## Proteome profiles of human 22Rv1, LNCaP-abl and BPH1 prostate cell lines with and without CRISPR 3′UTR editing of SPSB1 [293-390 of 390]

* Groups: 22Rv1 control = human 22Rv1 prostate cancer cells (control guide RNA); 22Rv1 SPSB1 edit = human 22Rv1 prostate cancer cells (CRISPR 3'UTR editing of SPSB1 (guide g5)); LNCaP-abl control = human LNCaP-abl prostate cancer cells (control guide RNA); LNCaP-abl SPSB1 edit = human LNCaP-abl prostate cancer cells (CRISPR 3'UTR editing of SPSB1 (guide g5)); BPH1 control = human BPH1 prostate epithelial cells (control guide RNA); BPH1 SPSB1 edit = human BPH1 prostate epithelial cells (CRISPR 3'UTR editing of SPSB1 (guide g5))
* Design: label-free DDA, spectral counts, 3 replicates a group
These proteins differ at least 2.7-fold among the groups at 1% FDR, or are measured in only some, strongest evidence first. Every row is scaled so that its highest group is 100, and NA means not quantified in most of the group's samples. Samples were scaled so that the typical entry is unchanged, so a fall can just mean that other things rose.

* PGM1 [22Rv1 control = 41, 22Rv1 SPSB1 edit = 29, LNCaP-abl control = 51, LNCaP-abl SPSB1 edit = 41, BPH1 control = 81, BPH1 SPSB1 edit = 100]
* SAE1 [22Rv1 control = 99, 22Rv1 SPSB1 edit = 100, LNCaP-abl control = 70, LNCaP-abl SPSB1 edit = 68, BPH1 control = 37, BPH1 SPSB1 edit = 62]
* ACTR3 [22Rv1 control = 39, 22Rv1 SPSB1 edit = 37, LNCaP-abl control = 57, LNCaP-abl SPSB1 edit = 64, BPH1 control = 91, BPH1 SPSB1 edit = 100]
* ERH [22Rv1 control = 100, 22Rv1 SPSB1 edit = 93, LNCaP-abl control = 99, LNCaP-abl SPSB1 edit = 88, BPH1 control = 46, BPH1 SPSB1 edit = 35]
* CBR1 [22Rv1 control = 90, 22Rv1 SPSB1 edit = 92, LNCaP-abl control = 100, LNCaP-abl SPSB1 edit = 98, BPH1 control = 35, BPH1 SPSB1 edit = 43]
* PREP [22Rv1 control = 32, 22Rv1 SPSB1 edit = 42, LNCaP-abl control = 51, LNCaP-abl SPSB1 edit = 100, BPH1 control = 42, BPH1 SPSB1 edit = 94]
* NOLC1 [22Rv1 control = 100, 22Rv1 SPSB1 edit = 88, LNCaP-abl control = 86, LNCaP-abl SPSB1 edit = 77, BPH1 control = 40, BPH1 SPSB1 edit = 35]
* TCOF1 [22Rv1 control = 100, 22Rv1 SPSB1 edit = 88, LNCaP-abl control = 70, LNCaP-abl SPSB1 edit = 57, BPH1 control = 34, BPH1 SPSB1 edit = 29]
* ANP32E [22Rv1 control = 92, 22Rv1 SPSB1 edit = 100, LNCaP-abl control = 67, LNCaP-abl SPSB1 edit = 68, BPH1 control = 49, BPH1 SPSB1 edit = 37]
* BPNT1 [22Rv1 control = 42, 22Rv1 SPSB1 edit = 49, LNCaP-abl control = 77, LNCaP-abl SPSB1 edit = 100, BPH1 control = NA, BPH1 SPSB1 edit = NA]
* FKBP5 [22Rv1 control = 99, 22Rv1 SPSB1 edit = 100, LNCaP-abl control = 52, LNCaP-abl SPSB1 edit = 44, BPH1 control = NA, BPH1 SPSB1 edit = NA]
* GSS [22Rv1 control = 63, 22Rv1 SPSB1 edit = 52, LNCaP-abl control = 100, LNCaP-abl SPSB1 edit = 65, BPH1 control = 32, BPH1 SPSB1 edit = 45]
* BLVRA [22Rv1 control = 40, 22Rv1 SPSB1 edit = 35, LNCaP-abl control = 91, LNCaP-abl SPSB1 edit = 100, BPH1 control = NA, BPH1 SPSB1 edit = NA]
* ACADVL [22Rv1 control = NA, 22Rv1 SPSB1 edit = NA, LNCaP-abl control = NA, LNCaP-abl SPSB1 edit = NA, BPH1 control = 100, BPH1 SPSB1 edit = 40]
* MYL12A [22Rv1 control = 35, 22Rv1 SPSB1 edit = 35, LNCaP-abl control = 41, LNCaP-abl SPSB1 edit = 35, BPH1 control = 86, BPH1 SPSB1 edit = 100]
* COA7 [22Rv1 control = 91, 22Rv1 SPSB1 edit = 47, LNCaP-abl control = NA, LNCaP-abl SPSB1 edit = NA, BPH1 control = 100, BPH1 SPSB1 edit = 71]
* KIF11 [22Rv1 control = 100, 22Rv1 SPSB1 edit = 60, LNCaP-abl control = 79, LNCaP-abl SPSB1 edit = 41, BPH1 control = NA, BPH1 SPSB1 edit = NA]
* FN1 [22Rv1 control = NA, 22Rv1 SPSB1 edit = NA, LNCaP-abl control = NA, LNCaP-abl SPSB1 edit = NA, BPH1 control = 38, BPH1 SPSB1 edit = 100]
* PRRC2A [22Rv1 control = 100, 22Rv1 SPSB1 edit = 97, LNCaP-abl control = 57, LNCaP-abl SPSB1 edit = 43, BPH1 control = NA, BPH1 SPSB1 edit = NA]
* TUBB2A [22Rv1 control = 100, 22Rv1 SPSB1 edit = 15, LNCaP-abl control = 14, LNCaP-abl SPSB1 edit = 20, BPH1 control = NA, BPH1 SPSB1 edit = NA]
* LAMA3 [22Rv1 control = NA, 22Rv1 SPSB1 edit = NA, LNCaP-abl control = NA, LNCaP-abl SPSB1 edit = NA, BPH1 control = 100, BPH1 SPSB1 edit = 38]
* COX5B [22Rv1 control = 94, 22Rv1 SPSB1 edit = 100, LNCaP-abl control = 64, LNCaP-abl SPSB1 edit = 75, BPH1 control = NA, BPH1 SPSB1 edit = NA]
* AP1B1 [22Rv1 control = 25, 22Rv1 SPSB1 edit = 29, LNCaP-abl control = 100, LNCaP-abl SPSB1 edit = 19, BPH1 control = NA, BPH1 SPSB1 edit = NA]
* DCTN1 [22Rv1 control = 50, 22Rv1 SPSB1 edit = 56, LNCaP-abl control = 75, LNCaP-abl SPSB1 edit = 100, BPH1 control = NA, BPH1 SPSB1 edit = NA]
* IRS4 [22Rv1 control = 35, 22Rv1 SPSB1 edit = 86, LNCaP-abl control = 64, LNCaP-abl SPSB1 edit = 100, BPH1 control = NA, BPH1 SPSB1 edit = NA]
* PBK [22Rv1 control = 86, 22Rv1 SPSB1 edit = 100, LNCaP-abl control = 80, LNCaP-abl SPSB1 edit = 55, BPH1 control = NA, BPH1 SPSB1 edit = NA]
* DFFA [22Rv1 control = 100, 22Rv1 SPSB1 edit = 81, LNCaP-abl control = 83, LNCaP-abl SPSB1 edit = 55, BPH1 control = NA, BPH1 SPSB1 edit = NA]
* CUL2 [22Rv1 control = NA, 22Rv1 SPSB1 edit = NA, LNCaP-abl control = 48, LNCaP-abl SPSB1 edit = 100, BPH1 control = NA, BPH1 SPSB1 edit = NA]
* SNRPN [22Rv1 control = NA, 22Rv1 SPSB1 edit = NA, LNCaP-abl control = 100, LNCaP-abl SPSB1 edit = 86, BPH1 control = 87, BPH1 SPSB1 edit = 56]
* MAGED2 [22Rv1 control = 47, 22Rv1 SPSB1 edit = 45, LNCaP-abl control = 66, LNCaP-abl SPSB1 edit = 100, BPH1 control = NA, BPH1 SPSB1 edit = NA]
* SERPINB2 [22Rv1 control = NA, 22Rv1 SPSB1 edit = NA, LNCaP-abl control = NA, LNCaP-abl SPSB1 edit = NA, BPH1 control = 54, BPH1 SPSB1 edit = 100]
* PPP2CA [22Rv1 control = NA, 22Rv1 SPSB1 edit = 84, LNCaP-abl control = 97, LNCaP-abl SPSB1 edit = 100, BPH1 control = 54, BPH1 SPSB1 edit = 91]
* CSTF2 [22Rv1 control = 100, 22Rv1 SPSB1 edit = 86, LNCaP-abl control = 54, LNCaP-abl SPSB1 edit = 40, BPH1 control = NA, BPH1 SPSB1 edit = NA]
* COPS4 [22Rv1 control = 64, 22Rv1 SPSB1 edit = 61, LNCaP-abl control = 100, LNCaP-abl SPSB1 edit = 98, BPH1 control = NA, BPH1 SPSB1 edit = NA]
* GOT1 [22Rv1 control = 87, 22Rv1 SPSB1 edit = 79, LNCaP-abl control = 100, LNCaP-abl SPSB1 edit = 97, BPH1 control = NA, BPH1 SPSB1 edit = NA]
* PRPSAP2 [22Rv1 control = 88, 22Rv1 SPSB1 edit = 60, LNCaP-abl control = 100, LNCaP-abl SPSB1 edit = 88, BPH1 control = NA, BPH1 SPSB1 edit = NA]
* ADSL [22Rv1 control = 100, 22Rv1 SPSB1 edit = 91, LNCaP-abl control = 91, LNCaP-abl SPSB1 edit = 77, BPH1 control = NA, BPH1 SPSB1 edit = NA]
* ANXA3 [22Rv1 control = NA, 22Rv1 SPSB1 edit = NA, LNCaP-abl control = NA, LNCaP-abl SPSB1 edit = NA, BPH1 control = 82, BPH1 SPSB1 edit = 100]
* PYCR2 [22Rv1 control = 92, 22Rv1 SPSB1 edit = 78, LNCaP-abl control = 100, LNCaP-abl SPSB1 edit = 82, BPH1 control = NA, BPH1 SPSB1 edit = NA]
* P4HA2 [22Rv1 control = NA, 22Rv1 SPSB1 edit = NA, LNCaP-abl control = NA, LNCaP-abl SPSB1 edit = NA, BPH1 control = 100, BPH1 SPSB1 edit = 80]
* NQO1 [22Rv1 control = NA, 22Rv1 SPSB1 edit = NA, LNCaP-abl control = NA, LNCaP-abl SPSB1 edit = NA, BPH1 control = 57, BPH1 SPSB1 edit = 100]
* MYOF [22Rv1 control = NA, 22Rv1 SPSB1 edit = NA, LNCaP-abl control = NA, LNCaP-abl SPSB1 edit = NA, BPH1 control = 100, BPH1 SPSB1 edit = 70]
* EPB41L2 [22Rv1 control = 88, 22Rv1 SPSB1 edit = 100, LNCaP-abl control = 66, LNCaP-abl SPSB1 edit = 91, BPH1 control = NA, BPH1 SPSB1 edit = NA]
* FAM3C [22Rv1 control = NA, 22Rv1 SPSB1 edit = NA, LNCaP-abl control = NA, LNCaP-abl SPSB1 edit = NA, BPH1 control = 100, BPH1 SPSB1 edit = 60]
* EGFR [22Rv1 control = NA, 22Rv1 SPSB1 edit = NA, LNCaP-abl control = NA, LNCaP-abl SPSB1 edit = NA, BPH1 control = 100, BPH1 SPSB1 edit = 72]
* KRT19 [22Rv1 control = NA, 22Rv1 SPSB1 edit = NA, LNCaP-abl control = NA, LNCaP-abl SPSB1 edit = NA, BPH1 control = 100, BPH1 SPSB1 edit = 72]
* FHL1 [22Rv1 control = 100, 22Rv1 SPSB1 edit = 95, LNCaP-abl control = 65, LNCaP-abl SPSB1 edit = 78, BPH1 control = NA, BPH1 SPSB1 edit = NA]
* GALNT2 [22Rv1 control = NA, 22Rv1 SPSB1 edit = NA, LNCaP-abl control = NA, LNCaP-abl SPSB1 edit = NA, BPH1 control = 100, BPH1 SPSB1 edit = 86]
* PTBP2 [22Rv1 control = NA, 22Rv1 SPSB1 edit = 70, LNCaP-abl control = 68, LNCaP-abl SPSB1 edit = 100, BPH1 control = NA, BPH1 SPSB1 edit = NA]
* PLOD2 [22Rv1 control = NA, 22Rv1 SPSB1 edit = NA, LNCaP-abl control = NA, LNCaP-abl SPSB1 edit = NA, BPH1 control = 100, BPH1 SPSB1 edit = 66]
* SQOR [22Rv1 control = NA, 22Rv1 SPSB1 edit = NA, LNCaP-abl control = NA, LNCaP-abl SPSB1 edit = NA, BPH1 control = 100, BPH1 SPSB1 edit = 78]
* PFAS [22Rv1 control = 93, 22Rv1 SPSB1 edit = 100, LNCaP-abl control = 70, LNCaP-abl SPSB1 edit = 71, BPH1 control = NA, BPH1 SPSB1 edit = NA]
* STMN1 [22Rv1 control = 100, 22Rv1 SPSB1 edit = 82, LNCaP-abl control = 59, LNCaP-abl SPSB1 edit = 71, BPH1 control = NA, BPH1 SPSB1 edit = NA]
* SARNP [22Rv1 control = 100, 22Rv1 SPSB1 edit = 93, LNCaP-abl control = 81, LNCaP-abl SPSB1 edit = 73, BPH1 control = NA, BPH1 SPSB1 edit = NA]
* SNRPB [22Rv1 control = 100, 22Rv1 SPSB1 edit = 77, LNCaP-abl control = NA, LNCaP-abl SPSB1 edit = NA, BPH1 control = NA, BPH1 SPSB1 edit = NA]
* TACSTD2 [22Rv1 control = NA, 22Rv1 SPSB1 edit = NA, LNCaP-abl control = NA, LNCaP-abl SPSB1 edit = NA, BPH1 control = 100, BPH1 SPSB1 edit = 79]
* TRIM29 [22Rv1 control = NA, 22Rv1 SPSB1 edit = NA, LNCaP-abl control = NA, LNCaP-abl SPSB1 edit = NA, BPH1 control = 100, BPH1 SPSB1 edit = 76]
* GDI1 [22Rv1 control = 78, 22Rv1 SPSB1 edit = 75, LNCaP-abl control = 96, LNCaP-abl SPSB1 edit = 100, BPH1 control = NA, BPH1 SPSB1 edit = NA]
* CNN2 [22Rv1 control = NA, 22Rv1 SPSB1 edit = NA, LNCaP-abl control = NA, LNCaP-abl SPSB1 edit = NA, BPH1 control = 93, BPH1 SPSB1 edit = 100]
* DECR1 [22Rv1 control = NA, 22Rv1 SPSB1 edit = NA, LNCaP-abl control = NA, LNCaP-abl SPSB1 edit = NA, BPH1 control = 100, BPH1 SPSB1 edit = 77]
* IGF2BP1 [22Rv1 control = 100, 22Rv1 SPSB1 edit = 98, LNCaP-abl control = 91, LNCaP-abl SPSB1 edit = 82, BPH1 control = NA, BPH1 SPSB1 edit = NA]
* STT3B [22Rv1 control = NA, 22Rv1 SPSB1 edit = NA, LNCaP-abl control = NA, LNCaP-abl SPSB1 edit = NA, BPH1 control = 100, BPH1 SPSB1 edit = 93]
* PCK2 [22Rv1 control = 100, 22Rv1 SPSB1 edit = 93, LNCaP-abl control = 95, LNCaP-abl SPSB1 edit = NA, BPH1 control = NA, BPH1 SPSB1 edit = NA]
* SFN [22Rv1 control = NA, 22Rv1 SPSB1 edit = NA, LNCaP-abl control = NA, LNCaP-abl SPSB1 edit = NA, BPH1 control = 75, BPH1 SPSB1 edit = 100]
* ALCAM [22Rv1 control = NA, 22Rv1 SPSB1 edit = NA, LNCaP-abl control = NA, LNCaP-abl SPSB1 edit = NA, BPH1 control = 100, BPH1 SPSB1 edit = 74]
* P4HA1 [22Rv1 control = NA, 22Rv1 SPSB1 edit = NA, LNCaP-abl control = NA, LNCaP-abl SPSB1 edit = NA, BPH1 control = 100, BPH1 SPSB1 edit = 81]
* ALDH1A3 [22Rv1 control = NA, 22Rv1 SPSB1 edit = NA, LNCaP-abl control = NA, LNCaP-abl SPSB1 edit = NA, BPH1 control = 100, BPH1 SPSB1 edit = 84]
* ANXA6 [22Rv1 control = 82, 22Rv1 SPSB1 edit = 92, LNCaP-abl control = 100, LNCaP-abl SPSB1 edit = 96, BPH1 control = NA, BPH1 SPSB1 edit = NA]
* TUBA4A [22Rv1 control = NA, 22Rv1 SPSB1 edit = NA, LNCaP-abl control = NA, LNCaP-abl SPSB1 edit = NA, BPH1 control = 79, BPH1 SPSB1 edit = 100]
* DCTN2 [22Rv1 control = 92, 22Rv1 SPSB1 edit = 93, LNCaP-abl control = 100, LNCaP-abl SPSB1 edit = 78, BPH1 control = NA, BPH1 SPSB1 edit = NA]
* CAV1 [22Rv1 control = NA, 22Rv1 SPSB1 edit = NA, LNCaP-abl control = NA, LNCaP-abl SPSB1 edit = NA, BPH1 control = 100, BPH1 SPSB1 edit = 84]
* LAMC2 [22Rv1 control = NA, 22Rv1 SPSB1 edit = NA, LNCaP-abl control = NA, LNCaP-abl SPSB1 edit = NA, BPH1 control = 87, BPH1 SPSB1 edit = 100]
* IGF2BP3 [22Rv1 control = 95, 22Rv1 SPSB1 edit = 94, LNCaP-abl control = 100, LNCaP-abl SPSB1 edit = 84, BPH1 control = NA, BPH1 SPSB1 edit = NA]
* TUBA1B [22Rv1 control = 89, 22Rv1 SPSB1 edit = 93, LNCaP-abl control = 90, LNCaP-abl SPSB1 edit = 100, BPH1 control = NA, BPH1 SPSB1 edit = NA]
* KRT7 [22Rv1 control = NA, 22Rv1 SPSB1 edit = NA, LNCaP-abl control = NA, LNCaP-abl SPSB1 edit = NA, BPH1 control = 100, BPH1 SPSB1 edit = 89]
* LGALS1 [22Rv1 control = NA, 22Rv1 SPSB1 edit = NA, LNCaP-abl control = NA, LNCaP-abl SPSB1 edit = NA, BPH1 control = 88, BPH1 SPSB1 edit = 100]
* CD44 [22Rv1 control = NA, 22Rv1 SPSB1 edit = NA, LNCaP-abl control = NA, LNCaP-abl SPSB1 edit = NA, BPH1 control = 89, BPH1 SPSB1 edit = 100]
* UCHL1 [22Rv1 control = 92, 22Rv1 SPSB1 edit = 89, LNCaP-abl control = 98, LNCaP-abl SPSB1 edit = 100, BPH1 control = NA, BPH1 SPSB1 edit = NA]
* DDX19A [22Rv1 control = 84, 22Rv1 SPSB1 edit = 89, LNCaP-abl control = 100, LNCaP-abl SPSB1 edit = 85, BPH1 control = NA, BPH1 SPSB1 edit = NA]
* THBS1 [22Rv1 control = NA, 22Rv1 SPSB1 edit = NA, LNCaP-abl control = NA, LNCaP-abl SPSB1 edit = NA, BPH1 control = 100, BPH1 SPSB1 edit = 88]
* SNX2 [22Rv1 control = 85, 22Rv1 SPSB1 edit = 85, LNCaP-abl control = 90, LNCaP-abl SPSB1 edit = 100, BPH1 control = NA, BPH1 SPSB1 edit = NA]
* SERPINB5 [22Rv1 control = NA, 22Rv1 SPSB1 edit = NA, LNCaP-abl control = NA, LNCaP-abl SPSB1 edit = NA, BPH1 control = 90, BPH1 SPSB1 edit = 100]
* EPCAM [22Rv1 control = NA, 22Rv1 SPSB1 edit = NA, LNCaP-abl control = NA, LNCaP-abl SPSB1 edit = NA, BPH1 control = 100, BPH1 SPSB1 edit = 89]
* CTSZ [22Rv1 control = NA, 22Rv1 SPSB1 edit = NA, LNCaP-abl control = NA, LNCaP-abl SPSB1 edit = NA, BPH1 control = 100, BPH1 SPSB1 edit = 89]
* EPHA2 [22Rv1 control = NA, 22Rv1 SPSB1 edit = NA, LNCaP-abl control = NA, LNCaP-abl SPSB1 edit = NA, BPH1 control = 100, BPH1 SPSB1 edit = 90]
* PGLS [22Rv1 control = 91, 22Rv1 SPSB1 edit = 100, LNCaP-abl control = 97, LNCaP-abl SPSB1 edit = 94, BPH1 control = NA, BPH1 SPSB1 edit = NA]
* ATL3 [22Rv1 control = NA, 22Rv1 SPSB1 edit = NA, LNCaP-abl control = NA, LNCaP-abl SPSB1 edit = NA, BPH1 control = 100, BPH1 SPSB1 edit = 90]
* LAMB3 [22Rv1 control = NA, 22Rv1 SPSB1 edit = NA, LNCaP-abl control = NA, LNCaP-abl SPSB1 edit = NA, BPH1 control = 93, BPH1 SPSB1 edit = 100]
* OCIAD2 [22Rv1 control = NA, 22Rv1 SPSB1 edit = NA, LNCaP-abl control = NA, LNCaP-abl SPSB1 edit = NA, BPH1 control = 93, BPH1 SPSB1 edit = 100]
* MYO1B [22Rv1 control = NA, 22Rv1 SPSB1 edit = NA, LNCaP-abl control = NA, LNCaP-abl SPSB1 edit = NA, BPH1 control = 95, BPH1 SPSB1 edit = 100]
* HK2 [22Rv1 control = NA, 22Rv1 SPSB1 edit = NA, LNCaP-abl control = NA, LNCaP-abl SPSB1 edit = NA, BPH1 control = 95, BPH1 SPSB1 edit = 100]
* ITGA2 [22Rv1 control = NA, 22Rv1 SPSB1 edit = NA, LNCaP-abl control = NA, LNCaP-abl SPSB1 edit = NA, BPH1 control = 100, BPH1 SPSB1 edit = 97]
* NCEH1 [22Rv1 control = NA, 22Rv1 SPSB1 edit = NA, LNCaP-abl control = NA, LNCaP-abl SPSB1 edit = NA, BPH1 control = 98, BPH1 SPSB1 edit = 100]
* CPT1A [22Rv1 control = NA, 22Rv1 SPSB1 edit = NA, LNCaP-abl control = NA, LNCaP-abl SPSB1 edit = NA, BPH1 control = 98, BPH1 SPSB1 edit = 100]
* H1-5 [22Rv1 control = NA, 22Rv1 SPSB1 edit = NA, LNCaP-abl control = NA, LNCaP-abl SPSB1 edit = NA, BPH1 control = 98, BPH1 SPSB1 edit = 100]
* H2BC14 [22Rv1 control = NA, 22Rv1 SPSB1 edit = NA, LNCaP-abl control = NA, LNCaP-abl SPSB1 edit = NA, BPH1 control = 98, BPH1 SPSB1 edit = 100]
* DHCR24 [22Rv1 control = NA, 22Rv1 SPSB1 edit = NA, LNCaP-abl control = NA, LNCaP-abl SPSB1 edit = NA, BPH1 control = 100, BPH1 SPSB1 edit = 100]
* PPP2CB [22Rv1 control = 100, 22Rv1 SPSB1 edit = NA, LNCaP-abl control = NA, LNCaP-abl SPSB1 edit = NA, BPH1 control = NA, BPH1 SPSB1 edit = NA]